# Fission yeast proteome over a time course of metaphase arrest after thiamine-driven shut-off of slp1 [1-79 of 317]

Fission yeast cells carrying the Cdc20 homolog slp1 under the thiamine-repressible p41-nmt1 promoter were grown in minimal medium. They were sampled before thiamine addition, after 3 h without thiamine, and 3, 4, 5 and 6 h after 15 µM thiamine was added to silence slp1. Slp1 activates the anaphase-promoting complex, so its loss holds cells in metaphase with high cyclin B (Cdc13). In this strain background many arrested cells eventually septate without degrading cyclin B.

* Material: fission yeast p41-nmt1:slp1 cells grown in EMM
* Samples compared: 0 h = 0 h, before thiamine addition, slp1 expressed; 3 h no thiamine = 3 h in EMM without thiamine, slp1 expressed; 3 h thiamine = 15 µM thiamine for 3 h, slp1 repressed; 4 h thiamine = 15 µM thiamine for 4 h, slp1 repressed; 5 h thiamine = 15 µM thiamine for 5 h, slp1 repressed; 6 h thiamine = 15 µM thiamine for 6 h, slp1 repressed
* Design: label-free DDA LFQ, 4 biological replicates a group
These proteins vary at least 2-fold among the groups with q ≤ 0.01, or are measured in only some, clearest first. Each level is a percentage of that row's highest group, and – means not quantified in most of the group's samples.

Glucan 1,3-beta-glucosidase 1 (exg1) [Q9URU6]: 0 h = 1, 3 h no thiamine = 1, 3 h thiamine = 41, 4 h thiamine = 57, 5 h thiamine = 78, 6 h thiamine = 100; Chitinase-like protein PB1E7.04c (SPAPB1E7.04c) [Q9C105]: 0 h = 8, 3 h no thiamine = 8, 3 h thiamine = 77, 4 h thiamine = 90, 5 h thiamine = 100, 6 h thiamine = 94; Uncharacterized transcriptional regulatory protein C1F7.11c (SPAC1F7.11c) [Q09922]: 0 h = 100, 3 h no thiamine = –, 3 h thiamine = –, 4 h thiamine = 62, 5 h thiamine = 4, 6 h thiamine = –; Galactokinase (gal1) [Q9HDU2]: 0 h = 13, 3 h no thiamine = 17, 3 h thiamine = 68, 4 h thiamine = 84, 5 h thiamine = 95, 6 h thiamine = 100; 1,3-beta-glucanosyltransferase gas5 (gas5) [O13692]: 0 h = 13, 3 h no thiamine = 16, 3 h thiamine = 84, 4 h thiamine = 100, 5 h thiamine = 96, 6 h thiamine = 98; 4-amino-5-hydroxymethyl-2-methylpyrimidine phosphate synthase (nmt1) [P36597]: 0 h = 92, 3 h no thiamine = 100, 3 h thiamine = 22, 4 h thiamine = 13, 5 h thiamine = 10, 6 h thiamine = 10; Probable ubiquitin carboxyl-terminal hydrolase 12 (ubp12) [O60079]: 0 h = 89, 3 h no thiamine = 100, 3 h thiamine = 36, 4 h thiamine = 19, 5 h thiamine = 22, 6 h thiamine = 22; Uncharacterized J domain-containing protein SPAC1071.09c (SPAC1071.09c) [Q9UTQ5]: 0 h = 16, 3 h no thiamine = 18, 3 h thiamine = 69, 4 h thiamine = 90, 5 h thiamine = 100, 6 h thiamine = 98; Ribonucleoside-diphosphate reductase large chain (cdc22) [P36602]: 0 h = 20, 3 h no thiamine = 19, 3 h thiamine = 78, 4 h thiamine = 88, 5 h thiamine = 96, 6 h thiamine = 100; Putative inorganic phosphate transporter C8E4.01c (SPBC8E4.01c) [O42885]: 0 h = 100, 3 h no thiamine = 89, 3 h thiamine = 25, 4 h thiamine = 15, 5 h thiamine = 13, 6 h thiamine = 12; Alpha-amylase 1 (aah1) [O74922]: 0 h = 22, 3 h no thiamine = 23, 3 h thiamine = 85, 4 h thiamine = 99, 5 h thiamine = 100, 6 h thiamine = 92; Structural maintenance of chromosomes protein 3 (psm3) [O42649]: 0 h = 21, 3 h no thiamine = 22, 3 h thiamine = 68, 4 h thiamine = 84, 5 h thiamine = 93, 6 h thiamine = 100; Thiamine transporter thi9 (thi9) [Q9UT18]: 0 h = 94, 3 h no thiamine = 100, 3 h thiamine = 32, 4 h thiamine = 24, 5 h thiamine = 15, 6 h thiamine = 16; Shk1 kinase-binding protein 15 (skb15) [O74453]: 0 h = 41, 3 h no thiamine = 13, 3 h thiamine = 100, 4 h thiamine = 36, 5 h thiamine = 19, 6 h thiamine = 57; Mitogen-activated protein kinase spm1 (spm1) [Q92398]: 0 h = 21, 3 h no thiamine = 20, 3 h thiamine = 57, 4 h thiamine = 66, 5 h thiamine = 84, 6 h thiamine = 100; Probable circularly permuted 1,3-beta-glucanase P23A10.11c YJL171C (SPBP23A10.11c) [Q9P7X4]: 0 h = 21, 3 h no thiamine = 22, 3 h thiamine = 61, 4 h thiamine = 82, 5 h thiamine = 93, 6 h thiamine = 100; DNA mismatch repair protein msh6 (msh6) [O74502]: 0 h = 19, 3 h no thiamine = 17, 3 h thiamine = 72, 4 h thiamine = 87, 5 h thiamine = 98, 6 h thiamine = 100; Thiamine thiazole synthase (thi2) [P40998]: 0 h = 100, 3 h no thiamine = 95, 3 h thiamine = 39, 4 h thiamine = 26, 5 h thiamine = 21, 6 h thiamine = 15; Kinesin-like protein 8 (klp8) [Q9UTL2]: 0 h = 23, 3 h no thiamine = 20, 3 h thiamine = 64, 4 h thiamine = 78, 5 h thiamine = 95, 6 h thiamine = 100; Chitobiosyldiphosphodolichol beta-mannosyltransferase (alg1) [O13933]: 0 h = 18, 3 h no thiamine = 22, 3 h thiamine = 61, 4 h thiamine = 27, 5 h thiamine = 100, 6 h thiamine = 51; Vitamin H transporter 1 (vht1) [O13880]: 0 h = 100, 3 h no thiamine = 81, 3 h thiamine = 50, 4 h thiamine = 34, 5 h thiamine = 29, 6 h thiamine = 20.
Phosphoglucomutase (SPBC32F12.10) [O74374]: 0 h = 32, 3 h no thiamine = 32, 3 h thiamine = 87, 4 h thiamine = 93, 5 h thiamine = 100, 6 h thiamine = 97; LIM domain-containing protein C4F6.12 (SPBC4F6.12) [O74398]: 0 h = 14, 3 h no thiamine = 15, 3 h thiamine = 78, 4 h thiamine = 96, 5 h thiamine = 100, 6 h thiamine = 83; Uncharacterized protein C530.07c (SPBC530.07c) [O59743]: 0 h = 100, 3 h no thiamine = 98, 3 h thiamine = 45, 4 h thiamine = 34, 5 h thiamine = 25, 6 h thiamine = 20; Uncharacterized amino-acid permease C794.03 (SPCC794.03) [O59813]: 0 h = 100, 3 h no thiamine = 96, 3 h thiamine = 53, 4 h thiamine = 24, 5 h thiamine = 21, 6 h thiamine = 19; Thiamine-repressible acid phosphatase pho4 (pho4) [Q01682]: 0 h = 100, 3 h no thiamine = 92, 3 h thiamine = 46, 4 h thiamine = 39, 5 h thiamine = 29, 6 h thiamine = 25; Phospholipid-transporting ATPase dnf2 (dnf2) [Q09891]: 0 h = 27, 3 h no thiamine = 28, 3 h thiamine = 59, 4 h thiamine = 73, 5 h thiamine = 86, 6 h thiamine = 100; Replication factor A protein 1 (ssb1) [Q92372]: 0 h = 33, 3 h no thiamine = 31, 3 h thiamine = 93, 4 h thiamine = 100, 5 h thiamine = 96, 6 h thiamine = 94; Probable UTP--glucose-1-phosphate uridylyltransferase (fyu1) [P78811]: 0 h = 29, 3 h no thiamine = 30, 3 h thiamine = 67, 4 h thiamine = 83, 5 h thiamine = 94, 6 h thiamine = 100; G2/mitotic-specific cyclin cdc13 (cdc13) [P10815]: 0 h = 24, 3 h no thiamine = –, 3 h thiamine = 84, 4 h thiamine = 99, 5 h thiamine = 96, 6 h thiamine = 100; Cell division control protein 15 (cdc15) [Q09822]: 0 h = 28, 3 h no thiamine = 31, 3 h thiamine = 85, 4 h thiamine = 94, 5 h thiamine = 100, 6 h thiamine = 94; Tyrosine-protein phosphatase CDC14 homolog (clp1) [Q9P7H1]: 0 h = 12, 3 h no thiamine = –, 3 h thiamine = –, 4 h thiamine = 100, 5 h thiamine = 14, 6 h thiamine = 20; MBF complex negative regulatory component yox1 (yox1) [P40923]: 0 h = 13, 3 h no thiamine = –, 3 h thiamine = 83, 4 h thiamine = 100, 5 h thiamine = 92, 6 h thiamine = 64; Protein lsd90 (lsd90) [A9ZLL8]: 0 h = 24, 3 h no thiamine = 26, 3 h thiamine = 62, 4 h thiamine = 75, 5 h thiamine = 84, 6 h thiamine = 100; Vitamin B6 transporter bsu1 (bsu1) [P33532]: 0 h = 100, 3 h no thiamine = 91, 3 h thiamine = –, 4 h thiamine = –, 5 h thiamine = 15, 6 h thiamine = –; DNA replication licensing factor mcm6 (mcm6) [P49731]: 0 h = 31, 3 h no thiamine = 100, 3 h thiamine = 22, 4 h thiamine = 23, 5 h thiamine = 20, 6 h thiamine = 20; Sexual differentiation process putative subtilase-type proteinase isp6 (isp6) [P40903]: 0 h = 27, 3 h no thiamine = 31, 3 h thiamine = 67, 4 h thiamine = 78, 5 h thiamine = 87, 6 h thiamine = 100; Fork head protein homolog 2 (fkh2) [O60129]: 0 h = –, 3 h no thiamine = 18, 3 h thiamine = 66, 4 h thiamine = 68, 5 h thiamine = 94, 6 h thiamine = 100; D-amino-acid oxidase (dao1) [Q9Y7N4]: 0 h = 29, 3 h no thiamine = 25, 3 h thiamine = 64, 4 h thiamine = 78, 5 h thiamine = 86, 6 h thiamine = 100; 1,3-beta-glucanosyltransferase gas1 (gas1) [Q9P378]: 0 h = 30, 3 h no thiamine = 31, 3 h thiamine = 75, 4 h thiamine = 89, 5 h thiamine = 100, 6 h thiamine = 90; Protein transport protein bet1 (bet1) [O13932]: 0 h = 32, 3 h no thiamine = 29, 3 h thiamine = 78, 4 h thiamine = 95, 5 h thiamine = 80, 6 h thiamine = 100; Serine/threonine-protein kinase sid2 (sid2) [Q09898]: 0 h = 32, 3 h no thiamine = 36, 3 h thiamine = 75, 4 h thiamine = 82, 5 h thiamine = 100, 6 h thiamine = 93.
Primary septum glucan endo-1,3-beta-D-glucosidase (eng1) [Q9UT45]: 0 h = 28, 3 h no thiamine = 34, 3 h thiamine = 100, 4 h thiamine = 83, 5 h thiamine = 90, 6 h thiamine = 73; Chromatin structure-remodeling complex subunit snf21 (snf21) [Q9UTN6]: 0 h = 92, 3 h no thiamine = 100, 3 h thiamine = 39, 4 h thiamine = 32, 5 h thiamine = 37, 6 h thiamine = 33; Oxysterol-binding protein homolog C23H4.01c (osh3) [O13944]: 0 h = 34, 3 h no thiamine = 33, 3 h thiamine = 66, 4 h thiamine = 80, 5 h thiamine = 90, 6 h thiamine = 100; Nucleoporin nup60 (nup60) [O74500]: 0 h = 95, 3 h no thiamine = 100, 3 h thiamine = 57, 4 h thiamine = 50, 5 h thiamine = 41, 6 h thiamine = 29; Uncharacterized mitochondrial carrier C83.13 (SPBC83.13) [P78763]: 0 h = 100, 3 h no thiamine = 77, 3 h thiamine = 48, 4 h thiamine = 43, 5 h thiamine = 31, 6 h thiamine = 28; 5-aminolevulinate synthase, mitochondrial (hem1) [O14092]: 0 h = 95, 3 h no thiamine = 100, 3 h thiamine = 62, 4 h thiamine = 51, 5 h thiamine = 36, 6 h thiamine = 30; Glyceraldehyde-3-phosphate dehydrogenase 2 (gpd3) [O43026]: 0 h = 27, 3 h no thiamine = 28, 3 h thiamine = 59, 4 h thiamine = 78, 5 h thiamine = 100, 6 h thiamine = 99; Cell wall protein ecm33 (ecm33) [O13960]: 0 h = 15, 3 h no thiamine = 15, 3 h thiamine = 72, 4 h thiamine = 80, 5 h thiamine = 100, 6 h thiamine = –; Uncharacterized oxidoreductase C162.03 (SPCC162.03) [O74628]: 0 h = 94, 3 h no thiamine = 100, 3 h thiamine = 50, 4 h thiamine = 47, 5 h thiamine = 39, 6 h thiamine = 38; Uncharacterized protein C17G8.02 (SPAC17G8.02) [Q10314]: 0 h = 28, 3 h no thiamine = 26, 3 h thiamine = 57, 4 h thiamine = 68, 5 h thiamine = 88, 6 h thiamine = 100; Tripeptidyl-peptidase 2 homolog (tpp2) [Q9UT05]: 0 h = 34, 3 h no thiamine = 37, 3 h thiamine = 70, 4 h thiamine = 82, 5 h thiamine = 93, 6 h thiamine = 100; Chitin synthase regulatory factor 4 (chr4) [O94614]: 0 h = 31, 3 h no thiamine = 36, 3 h thiamine = 58, 4 h thiamine = 71, 5 h thiamine = 71, 6 h thiamine = 100; Putative alpha,alpha-trehalose-phosphate synthase [UDP-forming] 100 kDa subunit (SPAC22F8.05) [Q9UUI7]: 0 h = 33, 3 h no thiamine = 43, 3 h thiamine = 63, 4 h thiamine = 74, 5 h thiamine = 83, 6 h thiamine = 100; Uncharacterized protein C725.03 (SPBC725.03) [O94322]: 0 h = 20, 3 h no thiamine = 29, 3 h thiamine = 59, 4 h thiamine = 61, 5 h thiamine = 73, 6 h thiamine = 100; Septation protein imp2 (imp2) [Q10199]: 0 h = 36, 3 h no thiamine = 39, 3 h thiamine = 91, 4 h thiamine = 100, 5 h thiamine = 100, 6 h thiamine = 98; Phosphatidylinositol 4-kinase pik1 (pik1) [Q10366]: 0 h = 15, 3 h no thiamine = –, 3 h thiamine = 15, 4 h thiamine = 17, 5 h thiamine = 100, 6 h thiamine = 28; Glutamate/glycine mitochondrial carrier ymc1 (ymc1) [Q10248]: 0 h = 100, 3 h no thiamine = 95, 3 h thiamine = 60, 4 h thiamine = 41, 5 h thiamine = 33, 6 h thiamine = –; Vacuolar import and degradation protein 27 (vid27) [Q1MTR3]: 0 h = 31, 3 h no thiamine = 38, 3 h thiamine = 63, 4 h thiamine = 74, 5 h thiamine = 86, 6 h thiamine = 100; Antisense-enhancing sequence 1 (aes1) [Q8NIL3]: 0 h = 64, 3 h no thiamine = 67, 3 h thiamine = 100, 4 h thiamine = 60, 5 h thiamine = 29, 6 h thiamine = 56; Myo-inositol transporter 2 (itr2) [P87110]: 0 h = 34, 3 h no thiamine = 32, 3 h thiamine = 61, 4 h thiamine = 71, 5 h thiamine = 92, 6 h thiamine = 100; Pre-mRNA-splicing factor cwf2 (cwf2) [P87126]: 0 h = 25, 3 h no thiamine = 34, 3 h thiamine = 58, 4 h thiamine = 91, 5 h thiamine = 100, 6 h thiamine = 99.
Phosphatidylglycerol phospholipase C (SPAC4D7.02c) [O14169]: 0 h = 31, 3 h no thiamine = 38, 3 h thiamine = 57, 4 h thiamine = 68, 5 h thiamine = 73, 6 h thiamine = 100; Subtilase-type proteinase psp3 (psp3) [Q9UTS0]: 0 h = 37, 3 h no thiamine = 36, 3 h thiamine = 70, 4 h thiamine = 81, 5 h thiamine = 87, 6 h thiamine = 100; Vacuolar protein sorting-associated protein 74 (vps74) [O14205]: 0 h = 30, 3 h no thiamine = 26, 3 h thiamine = 100, 4 h thiamine = 28, 5 h thiamine = 32, 6 h thiamine = 33; 1,3-beta-glucan synthase component bgs4 (bgs4) [O74475]: 0 h = 40, 3 h no thiamine = 39, 3 h thiamine = 67, 4 h thiamine = 78, 5 h thiamine = 88, 6 h thiamine = 100; Uncharacterized protein C1105.01 (SPBC1105.01) [Q9Y824]: 0 h = 100, 3 h no thiamine = 97, 3 h thiamine = 60, 4 h thiamine = 27, 5 h thiamine = 21, 6 h thiamine = 22; Enhancer of mRNA-decapping protein 4-like protein pdc1 (pdc1) [O13892]: 0 h = 33, 3 h no thiamine = 100, 3 h thiamine = 82, 4 h thiamine = 72, 5 h thiamine = 84, 6 h thiamine = 64; Protein kinase domain-containing protein ppk3 (ppk3) [O13733]: 0 h = 84, 3 h no thiamine = 81, 3 h thiamine = 42, 4 h thiamine = 37, 5 h thiamine = 100, 6 h thiamine = 41; Putative hydroxymethylpyrimidine/phosphomethylpyrimidine kinase 2 (SPBP8B7.18c) [O94266]: 0 h = 100, 3 h no thiamine = 93, 3 h thiamine = 50, 4 h thiamine = 42, 5 h thiamine = 38, 6 h thiamine = 36; 1,3-beta-glucanosyltransferase gas2 (gas2) [Q9USU5]: 0 h = 91, 3 h no thiamine = 100, 3 h thiamine = 57, 4 h thiamine = 46, 5 h thiamine = 42, 6 h thiamine = 30; Serine/threonine-protein kinase gad8 (gad8) [Q9P7J8]: 0 h = –, 3 h no thiamine = –, 3 h thiamine = 100, 4 h thiamine = 20, 5 h thiamine = 32, 6 h thiamine = 26; Probable thiamine biosynthetic bifunctional enzyme (thi4) [P40386]: 0 h = 100, 3 h no thiamine = 96, 3 h thiamine = 62, 4 h thiamine = 48, 5 h thiamine = 44, 6 h thiamine = 41; 1,3-beta-glucan synthase component bgs1 (bgs1) [Q10287]: 0 h = 40, 3 h no thiamine = 42, 3 h thiamine = 65, 4 h thiamine = 85, 5 h thiamine = 97, 6 h thiamine = 100; Probable transcriptional regulatory protein C8D2.12c (pi053) [O43075]: 0 h = 44, 3 h no thiamine = 37, 3 h thiamine = 74, 4 h thiamine = 94, 5 h thiamine = 65, 6 h thiamine = 100; Uncharacterized protein C19C7.04c (SPBC19C7.04c) [O60153]: 0 h = –, 3 h no thiamine = –, 3 h thiamine = 26, 4 h thiamine = 46, 5 h thiamine = 100, 6 h thiamine = 42; Cytochrome c oxidase assembly protein cox20, mitochondrial (cox20) [G2TRP9]: 0 h = 95, 3 h no thiamine = 100, 3 h thiamine = 26, 4 h thiamine = 30, 5 h thiamine = 34, 6 h thiamine = 31; Uncharacterized protein tam13 (tam13) [G2TRQ0]: 0 h = 78, 3 h no thiamine = 100, 3 h thiamine = 86, 4 h thiamine = 66, 5 h thiamine = 53, 6 h thiamine = 24.

Cell-separation and septation proteins such as the glucan-remodelling enzymes exg1 and gas5, the F-BAR protein cdc15, and the cyclin cdc13 are higher in every thiamine-treated sample than in the untreated ones; exg1 keeps rising to 6 h. Cdc13 was not detected in the 3 h untreated sample. Proteins of thiamine synthesis and uptake, and the thiamine-repressible phosphatase pho4, fall sharply (nmt1, thi2, thi9, pho4). That fall reflects thiamine itself repressing these genes, not the loss of Slp1, and histone levels also drift down as cells accumulate in mitosis.